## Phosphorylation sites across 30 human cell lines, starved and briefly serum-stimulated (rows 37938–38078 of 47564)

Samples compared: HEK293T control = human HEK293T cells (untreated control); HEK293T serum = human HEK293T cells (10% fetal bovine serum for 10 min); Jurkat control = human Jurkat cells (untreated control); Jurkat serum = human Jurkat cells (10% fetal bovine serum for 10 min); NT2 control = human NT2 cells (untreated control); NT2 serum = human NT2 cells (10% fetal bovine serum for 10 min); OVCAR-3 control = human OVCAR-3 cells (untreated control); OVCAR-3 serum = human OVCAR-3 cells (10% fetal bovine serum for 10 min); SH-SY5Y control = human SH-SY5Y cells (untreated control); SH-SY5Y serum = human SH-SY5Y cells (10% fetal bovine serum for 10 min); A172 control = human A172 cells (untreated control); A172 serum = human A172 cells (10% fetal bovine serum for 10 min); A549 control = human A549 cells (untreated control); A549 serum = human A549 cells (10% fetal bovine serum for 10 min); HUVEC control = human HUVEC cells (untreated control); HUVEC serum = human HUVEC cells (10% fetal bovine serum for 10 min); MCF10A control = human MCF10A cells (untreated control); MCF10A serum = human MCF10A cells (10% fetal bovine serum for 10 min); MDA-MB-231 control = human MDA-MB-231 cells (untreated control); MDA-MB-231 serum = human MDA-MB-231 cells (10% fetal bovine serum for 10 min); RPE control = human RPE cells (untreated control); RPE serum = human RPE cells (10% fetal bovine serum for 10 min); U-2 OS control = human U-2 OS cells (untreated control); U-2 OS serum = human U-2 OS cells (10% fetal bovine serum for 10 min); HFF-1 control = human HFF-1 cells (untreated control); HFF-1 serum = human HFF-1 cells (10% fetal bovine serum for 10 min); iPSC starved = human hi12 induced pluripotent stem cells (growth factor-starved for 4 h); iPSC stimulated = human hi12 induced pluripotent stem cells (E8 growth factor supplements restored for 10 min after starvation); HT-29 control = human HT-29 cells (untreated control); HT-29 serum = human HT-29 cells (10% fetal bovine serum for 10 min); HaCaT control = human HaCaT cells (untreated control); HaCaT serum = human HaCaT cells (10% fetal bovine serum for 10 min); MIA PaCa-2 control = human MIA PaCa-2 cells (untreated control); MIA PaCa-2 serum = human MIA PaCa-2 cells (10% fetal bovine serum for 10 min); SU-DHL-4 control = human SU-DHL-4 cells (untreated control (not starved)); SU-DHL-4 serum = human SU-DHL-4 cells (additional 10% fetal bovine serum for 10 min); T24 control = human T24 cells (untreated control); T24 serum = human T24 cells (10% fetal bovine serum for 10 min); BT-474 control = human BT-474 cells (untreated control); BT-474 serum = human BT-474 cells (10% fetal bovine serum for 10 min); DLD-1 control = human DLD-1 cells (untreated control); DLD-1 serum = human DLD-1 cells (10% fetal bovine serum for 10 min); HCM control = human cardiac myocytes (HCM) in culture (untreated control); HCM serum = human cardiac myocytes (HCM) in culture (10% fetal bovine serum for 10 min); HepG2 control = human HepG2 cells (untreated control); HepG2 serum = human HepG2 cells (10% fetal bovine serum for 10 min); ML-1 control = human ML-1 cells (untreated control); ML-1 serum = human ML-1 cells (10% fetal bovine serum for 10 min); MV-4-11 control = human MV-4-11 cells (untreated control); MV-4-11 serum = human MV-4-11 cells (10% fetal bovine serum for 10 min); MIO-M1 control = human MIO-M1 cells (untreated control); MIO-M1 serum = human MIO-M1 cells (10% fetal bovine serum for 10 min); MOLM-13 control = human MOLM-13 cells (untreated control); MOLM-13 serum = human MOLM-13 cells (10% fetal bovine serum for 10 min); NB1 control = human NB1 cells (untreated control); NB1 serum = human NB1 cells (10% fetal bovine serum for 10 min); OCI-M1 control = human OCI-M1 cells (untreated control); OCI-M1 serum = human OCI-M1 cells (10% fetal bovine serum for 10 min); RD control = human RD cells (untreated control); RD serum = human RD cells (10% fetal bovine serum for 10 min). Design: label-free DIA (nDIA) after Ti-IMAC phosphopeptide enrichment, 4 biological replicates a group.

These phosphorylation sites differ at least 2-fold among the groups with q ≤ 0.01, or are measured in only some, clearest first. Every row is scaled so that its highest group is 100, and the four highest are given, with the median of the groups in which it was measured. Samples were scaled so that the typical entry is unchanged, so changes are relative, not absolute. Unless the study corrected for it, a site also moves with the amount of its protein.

• TMEM139 S74 (Transmembrane protein 139) [Q8IV31] | HT-29 control (100), HT-29 serum (85), DLD-1 control (54), HaCaT control (50), median of 10 (36)
• ATP11C T1124 (Phospholipid-transporting ATPase IG) [Q8NB49] | NB1 serum (100), NB1 control (60), SH-SY5Y serum (6), SH-SY5Y control (3)
• STARD10 S166 (START domain-containing protein 10) [Q9Y365] | HT-29 serum (100), BT-474 serum (96), HT-29 control (85), BT-474 control (84), median of 6 (84)
• ARVCF S871 (Splicing regulator ARVCF) [O00192] | MIO-M1 control (100), MIO-M1 serum (3)
• EPRS1 S880 (Bifunctional glutamate/proline--tRNA ligase) [P07814] | ML-1 serum (100), ML-1 control (2)
• PRPF8 S1851 (Pre-mRNA-processing-splicing factor 8) [Q6P2Q9] | A549 serum (100), A549 control (20), MOLM-13 serum (5), MOLM-13 control (5)
• DDX3X S240 (ATP-dependent RNA helicase DDX3X) [O00571] | SU-DHL-4 serum (100), SU-DHL-4 control (99), OCI-M1 control (10), OCI-M1 serum (2)
• PHLPP1 S353 (PH domain leucine-rich repeat-containing protein phosphatase 1) [O60346] | MV-4-11 serum (100), DLD-1 serum (91), MV-4-11 control (82), HepG2 serum (19), median of 8 (14)
• ARHGAP20 S1151 (Rho GTPase-activating protein 20) [Q9P2F6] | ML-1 serum (100), ML-1 control (9)
• CLIC1 T174 (Chloride intracellular channel protein 1) [O00299] | NT2 control (100), NT2 serum (89), RD serum (5), RD control (4)
• AFF2 S931 (AF4/FMR2 family member 2) [P51816] | SU-DHL-4 control (100), SU-DHL-4 serum (98), Jurkat serum (13), Jurkat control (13)
• LRRC4B S693 (Leucine-rich repeat-containing protein 4B) [Q9NT99] | U-2 OS serum (100), SH-SY5Y control (87), U-2 OS control (47), SH-SY5Y serum (47), median of 8 (31)
• PKP4 S1049 (Plakophilin-4) [Q99569] | MDA-MB-231 control (100), HepG2 serum (85), MDA-MB-231 serum (72), RD serum (34), median of 10 (27)
• NCOA4 S554 (Nuclear receptor coactivator 4) [Q13772] | HCM control (100), HCM serum (97), DLD-1 serum (42), DLD-1 control (38), median of 6 (38)
• PRDX2 S112 (Peroxiredoxin-2) [P32119] | MOLM-13 serum (100), MOLM-13 control (93), MDA-MB-231 serum (18), MDA-MB-231 control (6)
• SLC43A1 S272 (Large neutral amino acids transporter small subunit 3) [O75387] | MV-4-11 serum (100), HT-29 serum (87), HT-29 control (73), HCM control (54), median of 18 (21)
• KCMF1 S169 (E3 ubiquitin-protein ligase KCMF1) [Q9P0J7] | NT2 serum (100), NT2 control (68), HFF-1 serum (29), HFF-1 control (3)
• MYO19 S963 (Unconventional myosin-XIX) [Q96H55] | Jurkat control (100), Jurkat serum (93), SH-SY5Y control (15), SH-SY5Y serum (3)
• PSMD1 S363 (26S proteasome non-ATPase regulatory subunit 1) [Q99460] | SU-DHL-4 serum (100), SU-DHL-4 control (80), ML-1 control (25), MCF10A serum (17), median of 8 (12)
• CBR3 S197 (Carbonyl reductase [NADPH] 3) [O75828] | T24 control (100), T24 serum (75), A172 control (52), HaCaT control (42), median of 8 (9)
• FGD5 S1221 (FYVE, RhoGEF and PH domain-containing protein 5) [Q6ZNL6] | HUVEC serum (100), HUVEC control (96), NT2 serum (8), NT2 control (8)
• ZNF703 S146 (Zinc finger protein 703) [Q9H7S9] | HaCaT serum (100), HEK293T control (95), HaCaT control (79), HT-29 serum (63), median of 10 (43)
• TGIF1 S95 (Homeobox protein TGIF1) [Q15583] | HT-29 control (100), HT-29 serum (74), NT2 control (71), iPSC starved (51), median of 10 (39)
• CDKL5 S761 (Cyclin-dependent kinase-like 5) [O76039] | A549 serum (100), A549 control (59), iPSC stimulated (51), NT2 serum (45), median of 12 (24)
• MYBBP1A S1203 (Myb-binding protein 1A) [Q9BQG0] | MIA PaCa-2 serum (100), SU-DHL-4 serum (44), SU-DHL-4 control (29), MIA PaCa-2 control (26), median of 6 (26)
• MKI67 S1704 (Proliferation marker protein Ki-67) [P46013] | iPSC starved (100), iPSC stimulated (69), DLD-1 serum (45), SU-DHL-4 control (40), median of 8 (33)
• CHD1 S966 (Chromodomain-helicase-DNA-binding protein 1) [O14646] | HEK293T control (100), DLD-1 serum (62), DLD-1 control (52), SH-SY5Y control (9), median of 6 (9)
• ATG3 Y18 (Ubiquitin-like-conjugating enzyme ATG3) [Q9NT62] | HCM serum (100), MOLM-13 control (96), HCM control (92), MOLM-13 serum (39), median of 10 (26)
• KDM4C S445 (Lysine-specific demethylase 4C) [Q9H3R0] | OCI-M1 control (100), OCI-M1 serum (88), MV-4-11 serum (6), MV-4-11 control (4)
• LARP1 T856 (La-related protein 1) [Q6PKG0] | OCI-M1 control (100), OCI-M1 serum (4)
• ATG16L1 S290 (Autophagy-related protein 16-1) [Q676U5] | MDA-MB-231 control (100), MIO-M1 control (38), MIO-M1 serum (5), MDA-MB-231 serum (3)
• FOXM1 S717 (Forkhead box protein M1) [Q08050] | MOLM-13 control (100), U-2 OS serum (98), MOLM-13 serum (86), OCI-M1 serum (65), median of 6 (65)
• AKAP12 S557 (A-kinase anchor protein 12) [Q02952] | OVCAR-3 serum (100), T24 serum (37), A172 control (19), OVCAR-3 control (19), median of 12 (5)
• TRIL S743 (TLR4 interactor with leucine rich repeats) [Q7L0X0] | RD control (100), RD serum (86), BT-474 control (29), BT-474 serum (11)
• TRIL T744 (TLR4 interactor with leucine rich repeats) [Q7L0X0] | RD control (100), RD serum (86), BT-474 control (28), BT-474 serum (12)
• DYNC1LI1 S222 (Cytoplasmic dynein 1 light intermediate chain 1) [Q9Y6G9] | MCF10A control (100), MDA-MB-231 serum (45), OVCAR-3 control (40), MOLM-13 control (23), median of 14 (15)
• RBMX S135 (RNA-binding motif protein, X chromosome) [P38159] | U-2 OS control (100), RPE control (31), RD serum (27), RD control (25), median of 14 (16)
• MAGI1 S1486 (Membrane-associated guanylate kinase, WW and PDZ domain-containing protein 1) [Q96QZ7] | HEK293T control (100), HEK293T serum (1)
• PDGFRB T628 (Platelet-derived growth factor receptor beta) [P09619] | HCM control (100), HCM serum (49), MIO-M1 serum (20), MIO-M1 control (9)
• DOCK8 S1245 (Dedicator of cytokinesis protein 8) [Q8NF50] | SU-DHL-4 serum (100), MOLM-13 control (90), MV-4-11 serum (76), SU-DHL-4 control (73), median of 8 (45)
• SOX5 S411 (Transcription factor SOX-5) [P35711] | OVCAR-3 serum (100), OVCAR-3 control (57), HepG2 control (14), HEK293T control (8), median of 6 (8)
• ALPK3 S1204 (Alpha-protein kinase 3) [Q96L96] | HT-29 control (100), HT-29 serum (84), RD serum (36), RD control (29), median of 12 (19)
• PML T196 (Protein PML) [P29590] | ML-1 control (100), ML-1 serum (92), HCM serum (35), T24 control (29), median of 16 (14)
• MFSD6 T726 (Major facilitator superfamily domain-containing protein 6) [Q6ZSS7] | NB1 control (100), NB1 serum (86), MV-4-11 control (70), MV-4-11 serum (67), median of 6 (67)
• LHX9 S64 (LIM/homeobox protein Lhx9) [Q9NQ69] | A172 control (100), A172 serum (62), MIO-M1 control (12), MIO-M1 serum (7)
• STAU2 T95 (Double-stranded RNA-binding protein Staufen homolog 2) [Q9NUL3] | MOLM-13 serum (100), MOLM-13 control (79), Jurkat serum (17), Jurkat control (7)
• RBM41 S232 (RNA-binding protein 41) [Q96IZ5] | HEK293T serum (100), Jurkat serum (98), T24 serum (77), iPSC starved (73), median of 12 (67)
• CCDC22 S54 (Coiled-coil domain-containing protein 22) [O60826] | HCM control (100), HCM serum (95), HUVEC serum (23), HUVEC control (22), median of 6 (22)
• MARCHF7 S317 (E3 ubiquitin-protein ligase MARCHF7) [Q9H992] | iPSC starved (100), Jurkat serum (85), BT-474 serum (81), iPSC stimulated (79), median of 12 (66)
• CDK13 S360 (Cyclin-dependent kinase 13) [Q14004] | SH-SY5Y control (100), SU-DHL-4 serum (97), SH-SY5Y serum (95), NT2 control (84), median of 60 (36)
• SIPA1L1 T68 (Signal-induced proliferation-associated 1-like protein 1) [O43166] | OVCAR-3 control (100), DLD-1 serum (91), DLD-1 control (87), OVCAR-3 serum (22), median of 12 (12)
• TLK2 S103 (Serine/threonine-protein kinase tousled-like 2) [Q86UE8] | SH-SY5Y serum (100), SH-SY5Y control (34), SU-DHL-4 control (5), SU-DHL-4 serum (4)
• YDJC S57 (Carbohydrate deacetylase) [A8MPS7] | MCF10A control (100), MCF10A serum (69), MOLM-13 control (19), MOLM-13 serum (15)
• ZNF691 S75 (Zinc finger protein 691) [Q5VV52] | SH-SY5Y serum (100), U-2 OS serum (94), SU-DHL-4 serum (72), Jurkat serum (70), median of 12 (36)
• RUSC2 S236 (AP-4 complex accessory subunit RUSC2) [Q8N2Y8] | NB1 control (100), U-2 OS control (45), U-2 OS serum (40), NB1 serum (28), median of 10 (19)
• ATP10D S526 (Phospholipid-transporting ATPase VD) [Q9P241] | MCF10A serum (100), T24 serum (65), MCF10A control (32), OCI-M1 serum (16), median of 6 (16)
• MECOM S1133 (Histone-lysine N-methyltransferase MECOM) [Q03112] | SH-SY5Y serum (100), SH-SY5Y control (12), U-2 OS serum (11), U-2 OS control (8), median of 6 (8)
• FMN2 S110 (Formin-2) [Q9NZ56] | HFF-1 serum (100), HFF-1 control (57), A172 serum (37), NB1 serum (32), median of 6 (32)
• ZNF106 S1315 (Zinc finger protein 106) [Q9H2Y7] | T24 serum (100), MV-4-11 serum (98), MV-4-11 control (97), iPSC stimulated (81), median of 10 (65)
• EMG1 S179 (Ribosomal RNA small subunit methyltransferase NEP1) [Q92979] | A549 serum (100), A549 control (2)
• PLEKHH1 S324 (Pleckstrin homology domain-containing family H member 1) [Q9ULM0] | iPSC stimulated (100), iPSC starved (88), U-2 OS serum (22), OVCAR-3 serum (21), median of 8 (15)
• RAPGEF5 T207 (Rap guanine nucleotide exchange factor 5) [Q92565] | SU-DHL-4 control (100), SU-DHL-4 serum (93), HaCaT serum (48), MCF10A serum (14), median of 6 (14)
• SLC4A1AP S478 (Kanadaptin) [Q9BWU0] | Jurkat serum (100), Jurkat control (86), U-2 OS serum (80), HUVEC serum (72), median of 10 (48)
• KIAA1217 T209 (Sickle tail protein homolog) [Q5T5P2] | MCF10A control (100), MCF10A serum (58), NT2 control (15), HaCaT serum (12), median of 6 (12)
• FAM118B S112 (Protein FAM118B) [Q9BPY3] | iPSC stimulated (100), iPSC starved (75), NT2 control (72), T24 control (70), median of 14 (34)
• DOCK11 T180 (Dedicator of cytokinesis protein 11) [Q5JSL3] | MIA PaCa-2 serum (100), MIA PaCa-2 control (79), OCI-M1 control (4), OCI-M1 serum (3)
• YJU2B S184 (Probable splicing factor YJU2B) [P13994] | OCI-M1 control (100), OCI-M1 serum (96), RD control (52), RD serum (44), median of 10 (27)
• MEF2B T196 (Myocyte-specific enhancer factor 2B) [Q02080] | SU-DHL-4 control (100), SU-DHL-4 serum (81), HepG2 control (5), HepG2 serum (2)
• ABCD1 T449 (ATP-binding cassette sub-family D member 1) [P33897] | MV-4-11 control (100), MV-4-11 serum (89), MOLM-13 control (39), MOLM-13 serum (39), median of 6 (39)
• PRKAA2 S515 (5'-AMP-activated protein kinase catalytic subunit alpha-2) [P54646] | MDA-MB-231 control (100), MDA-MB-231 serum (3)
• DNTTIP2 T87 (Deoxynucleotidyltransferase terminal-interacting protein 2) [Q5QJE6] | Jurkat control (100), Jurkat serum (77), OCI-M1 control (39), OCI-M1 serum (3)
• RNF40 S538 (E3 ubiquitin-protein ligase BRE1B) [O75150] | NT2 serum (100), NT2 control (88), OVCAR-3 control (87), OVCAR-3 serum (67), median of 6 (67)
• MAST3 S898 (Microtubule-associated serine/threonine-protein kinase 3) [O60307] | SU-DHL-4 control (100), SU-DHL-4 serum (77), HepG2 control (17), NT2 control (17), median of 8 (9)
• ZNF131 S129 (Zinc finger protein 131) [P52739] | SU-DHL-4 control (100), SU-DHL-4 serum (62), NT2 control (12), NT2 serum (3)
• CDC6 S54 (Cell division control protein 6 homolog) [Q99741] | iPSC stimulated (100), iPSC starved (83), Jurkat control (37), NT2 control (29), median of 18 (18)
• MELK T345 (Maternal embryonic leucine zipper kinase) [Q14680] | T24 control (100), DLD-1 serum (49), T24 serum (49), DLD-1 control (48), median of 22 (19)
• ARHGAP33 T923 (Rho GTPase-activating protein 33) [O14559] | iPSC starved (100), iPSC stimulated (99), OVCAR-3 serum (9), OVCAR-3 control (7)
• ABLIM3 S392 (Actin-binding LIM protein 3) [O94929] | MCF10A control (100), MCF10A serum (2)
• SGTA S301 (Small glutamine-rich tetratricopeptide repeat-containing protein alpha) [O43765] | T24 serum (100), T24 control (2)
• KALRN S1897 (Kalirin) [O60229] | ML-1 serum (100), ML-1 control (64), HepG2 serum (10), HepG2 control (10)
• DFFA S207 (DNA fragmentation factor subunit alpha) [O00273] | HaCaT control (100), HaCaT serum (2)
• ARHGEF17 S418 (Rho guanine nucleotide exchange factor 17) [Q96PE2] | OVCAR-3 control (100), MIO-M1 control (74), BT-474 serum (73), BT-474 control (72), median of 8 (39)
• AHNAK2 S4642 (Protein AHNAK2) [Q8IVF2] | HCM control (100), HCM serum (91), MIO-M1 serum (83), MIO-M1 control (74), median of 12 (52)
• NFATC3 S387 (Nuclear factor of activated T-cells, cytoplasmic 3) [Q12968] | Jurkat control (100), Jurkat serum (84), MV-4-11 control (8), MV-4-11 serum (6)
• MTSS2 S242 (Protein MTSS 2) [Q765P7] | iPSC stimulated (100), MV-4-11 control (92), HFF-1 control (91), SH-SY5Y control (83), median of 46 (48)
• CCDC14 S124 (Coiled-coil domain-containing protein 14) [Q49A88] | OVCAR-3 serum (100), T24 serum (97), OVCAR-3 control (92), Jurkat control (63), median of 12 (18)
• REPS1 S733 (RalBP1-associated Eps domain-containing protein 1) [Q96D71] | U-2 OS serum (100), MDA-MB-231 control (95), U-2 OS control (80), iPSC starved (75), median of 24 (37)
• PRUNE2 T1618 (Protein prune homolog 2) [Q8WUY3] | NB1 control (100), RPE control (61), MIO-M1 control (47), HCM serum (17), median of 8 (9)
• DEPDC5 S1085 (GATOR1 complex protein DEPDC5) [O75140] | NB1 control (100), SH-SY5Y serum (93), iPSC starved (84), SH-SY5Y control (78), median of 14 (36)
• EP400 T1624 (E1A-binding protein p400) [Q96L91] | MV-4-11 serum (100), MV-4-11 control (56), MOLM-13 control (37), MOLM-13 serum (36), median of 10 (30)
• NPEPPS S811 (Puromycin-sensitive aminopeptidase) [P55786] | HFF-1 control (100), HFF-1 serum (75), HCM control (71), ML-1 serum (58), median of 16 (32)
• AMOTL1 T224 (Angiomotin-like protein 1) [Q8IY63] | NB1 control (100), HCM control (55), HCM serum (46), RPE serum (8), median of 6 (8)
• LILRB1 Y614 (Leukocyte immunoglobulin-like receptor subfamily B member 1) [Q8NHL6] | MV-4-11 control (100), MV-4-11 serum (82), MOLM-13 serum (15), MOLM-13 control (4)
• FAM83F S331 (Protein FAM83F) [Q8NEG4] | DLD-1 control (100), DLD-1 serum (71), MCF10A serum (63), MCF10A control (54), median of 8 (40)
• LZTS2 Y231 (Leucine zipper putative tumor suppressor 2) [Q9BRK4] | RPE serum (100), RPE control (85), A172 serum (27), ML-1 control (17), median of 8 (11)
• CRKL Y92 (Crk-like protein) [P46109] | MOLM-13 serum (100), MOLM-13 control (95), ML-1 serum (68), MV-4-11 serum (29), median of 6 (29)
• GAREM1 Y74 (GRB2-associated and regulator of MAPK protein 1) [Q9H706] | MCF10A serum (100), MCF10A control (52), HaCaT serum (14), SH-SY5Y control (12), median of 6 (12)
• TCOF1 S119 (Treacle protein) [Q13428] | SH-SY5Y serum (100), SH-SY5Y control (87), SU-DHL-4 serum (79), OCI-M1 control (77), median of 18 (25)
• TNRC18 S1687 (Trinucleotide repeat-containing gene 18 protein) [O15417] | HepG2 control (100), MDA-MB-231 control (76), HCM serum (57), HCM control (55), median of 16 (34)
• TOPBP1 S142 (DNA topoisomerase 2-binding protein 1) [Q92547] | RD control (100), RD serum (69), OCI-M1 control (36), DLD-1 serum (28), median of 20 (22)
• NUMA1 S112 (Nuclear mitotic apparatus protein 1) [Q14980] | OCI-M1 control (100), OCI-M1 serum (98), U-2 OS control (36), Jurkat serum (9), median of 6 (9)
• DOCK2 S1644 (Dedicator of cytokinesis protein 2) [Q92608] | SU-DHL-4 control (100), SU-DHL-4 serum (50), MV-4-11 control (27), MV-4-11 serum (21), median of 10 (18)
• INTS13 T641 (Integrator complex subunit 13) [Q9NVM9] | SH-SY5Y control (100), SH-SY5Y serum (42), iPSC stimulated (30), iPSC starved (3)
• EIF4G2 T301 (Eukaryotic translation initiation factor 4 gamma 2) [P78344] | MOLM-13 serum (100), MOLM-13 control (36), OCI-M1 control (28), OCI-M1 serum (27), median of 8 (21)
• SRSF8 S282 (Serine/arginine-rich splicing factor 8) [Q9BRL6] | HEK293T control (100), Jurkat control (65), T24 serum (63), T24 control (27), median of 6 (27)
• TRIOBP S2062 (TRIO and F-actin-binding protein) [Q9H2D6] | HUVEC control (100), T24 control (91), HFF-1 control (42), T24 serum (37), median of 8 (27)
• MICAL2 S696 ([F-actin]-monooxygenase MICAL2) [O94851] | T24 control (100), T24 serum (42), HT-29 control (21), HT-29 serum (16), median of 6 (16)
• GPATCH8 S1081 (G patch domain-containing protein 8) [Q9UKJ3] | Jurkat serum (100), Jurkat control (75), OCI-M1 control (54), OCI-M1 serum (53), median of 14 (24)
• TYMS S66 (Thymidylate synthase) [P04818] | OCI-M1 control (100), OCI-M1 serum (86), MOLM-13 serum (70), MOLM-13 control (61), median of 10 (48)
• TNS4 S416 (Tensin-4) [Q8IZW8] | MCF10A serum (100), MCF10A control (72), DLD-1 serum (19), HT-29 serum (17), median of 6 (17)
• ADGRG7 S749 (Adhesion G-protein coupled receptor G7) [Q96K78] | Jurkat control (100), BT-474 serum (99), BT-474 control (93), MIA PaCa-2 serum (87), median of 22 (39)
• EIF4G3 S1112 (Eukaryotic translation initiation factor 4 gamma 3) [O43432] | HUVEC serum (100), iPSC starved (34), iPSC stimulated (11), HUVEC control (2)
• EGFR T1191 (Epidermal growth factor receptor) [P00533] | HaCaT control (100), MCF10A serum (18), MCF10A control (7), HaCaT serum (2)
• SCAMP3 S91 (Secretory carrier-associated membrane protein 3) [O14828] | MCF10A serum (100), MCF10A control (3)
• NANS S248 (N-acetylneuraminate-9-phosphate synthase) [Q9NR45] | RPE control (100), RPE serum (2)
• CENPI S22 (Centromere protein I) [Q92674] | RD serum (100), NT2 serum (100), RD control (97), NT2 control (74), median of 6 (74)
• KIAA1671 T1231 (Uncharacterized protein KIAA1671) [Q9BY89] | iPSC stimulated (100), iPSC starved (58), MCF10A control (57), MCF10A serum (32), median of 8 (10)
• SRRM2 S854 (Serine/arginine repetitive matrix protein 2) [Q9UQ35] | Jurkat serum (100), Jurkat control (95), SU-DHL-4 serum (88), OCI-M1 control (80), median of 40 (35)
• HSP90AB1 T83 (Heat shock protein HSP 90-beta) [P08238] | MOLM-13 control (100), MOLM-13 serum (98), SU-DHL-4 control (46), SU-DHL-4 serum (1)
• ERBIN S682 (Erbin) [Q96RT1] | Jurkat serum (100), Jurkat control (98), HFF-1 serum (54), OCI-M1 serum (37), median of 12 (26)
• SEC16B Y145 (Protein transport protein Sec16B) [Q96JE7] | HCM control (100), HCM serum (86), HFF-1 serum (85), HFF-1 control (67), median of 6 (67)
• BIRC6 T4475 (Dual E2 ubiquitin-conjugating enzyme/E3 ubiquitin-protein ligase BIRC6) [Q9NR09] | SU-DHL-4 control (100), SU-DHL-4 serum (2)
• PROSER2 S50 (Proline and serine-rich protein 2) [Q86WR7] | MDA-MB-231 serum (100), MCF10A serum (92), MOLM-13 control (38), MOLM-13 serum (34), median of 10 (33)
• STX3 S110 (Syntaxin-3) [Q13277] | U-2 OS serum (100), U-2 OS control (81), iPSC starved (20), HEK293T control (9), median of 6 (9)
• EXPH5 S238 (Exophilin-5) [Q8NEV8] | HaCaT serum (100), HaCaT control (88), MCF10A control (45), DLD-1 control (35), median of 6 (35)
• RYBP S59 (RING1 and YY1-binding protein) [Q8N488] | U-2 OS serum (100), NT2 serum (65), NT2 control (53), RPE control (48), median of 12 (18)
• LEMD3 S185 (Inner nuclear membrane protein Man1) [Q9Y2U8] | HEK293T serum (100), HCM serum (42), HCM control (30), RPE serum (19), median of 6 (19)
• ZGRF1 S1199 (5'-3' DNA helicase ZGRF1) [Q86YA3] | MV-4-11 control (100), RD control (86), MV-4-11 serum (61), SU-DHL-4 control (57), median of 8 (44)
• NPM1 T237 (Nucleophosmin) [P06748] | OVCAR-3 serum (100), OVCAR-3 control (87), U-2 OS control (49), Jurkat serum (48), median of 12 (34)
• ZNF280A S518 (Zinc finger protein 280A) [P59817] | A549 serum (100), A549 control (82), MIA PaCa-2 control (8), MIA PaCa-2 serum (3)
• MIDN S207 (Midnolin) [Q504T8] | HepG2 control (100), HepG2 serum (3)
• GAS2L1 S479 (GAS2-like protein 1) [Q99501] | MDA-MB-231 control (100), OVCAR-3 control (54), HaCaT control (44), A172 control (37), median of 14 (28)
• PASK S582 (PAS domain-containing serine/threonine-protein kinase) [Q96RG2] | Jurkat control (100), Jurkat serum (83), SU-DHL-4 serum (11), SU-DHL-4 control (10)
• INO80 S1487 (Chromatin-remodeling ATPase INO80) [Q9ULG1] | MCF10A control (100), MCF10A serum (2)
• FAM131B S47 (Protein FAM131B) [Q86XD5] | iPSC starved (100), iPSC stimulated (94), NT2 serum (59), NT2 control (54), median of 6 (54)
• ZNF600 S128 (Zinc finger protein 600) [Q6ZNG1] | OCI-M1 serum (100), HT-29 control (94), OCI-M1 control (79), HT-29 serum (59), median of 10 (29)
• MAP7D2 S148 (MAP7 domain-containing protein 2) [Q96T17] | NB1 serum (100), ML-1 serum (63), NB1 control (6), ML-1 control (3)
• ZNF644 S619 (Zinc finger protein 644) [Q9H582] | OCI-M1 control (100), OCI-M1 serum (77), MOLM-13 control (49), HEK293T serum (49), median of 18 (32)
• YBX1 Y208 (Y-box-binding protein 1) [P67809] | A172 serum (100), SH-SY5Y control (72), HFF-1 serum (68), SH-SY5Y serum (48), median of 14 (29)
• GLI4 S89 (Zinc finger protein GLI4) [P10075] | BT-474 control (100), DLD-1 control (50), DLD-1 serum (42), OCI-M1 control (42), median of 8 (32)
• GTF2I S710 (General transcription factor II-I) [P78347] | MDA-MB-231 serum (100), SH-SY5Y serum (11), SH-SY5Y control (7), MDA-MB-231 control (1)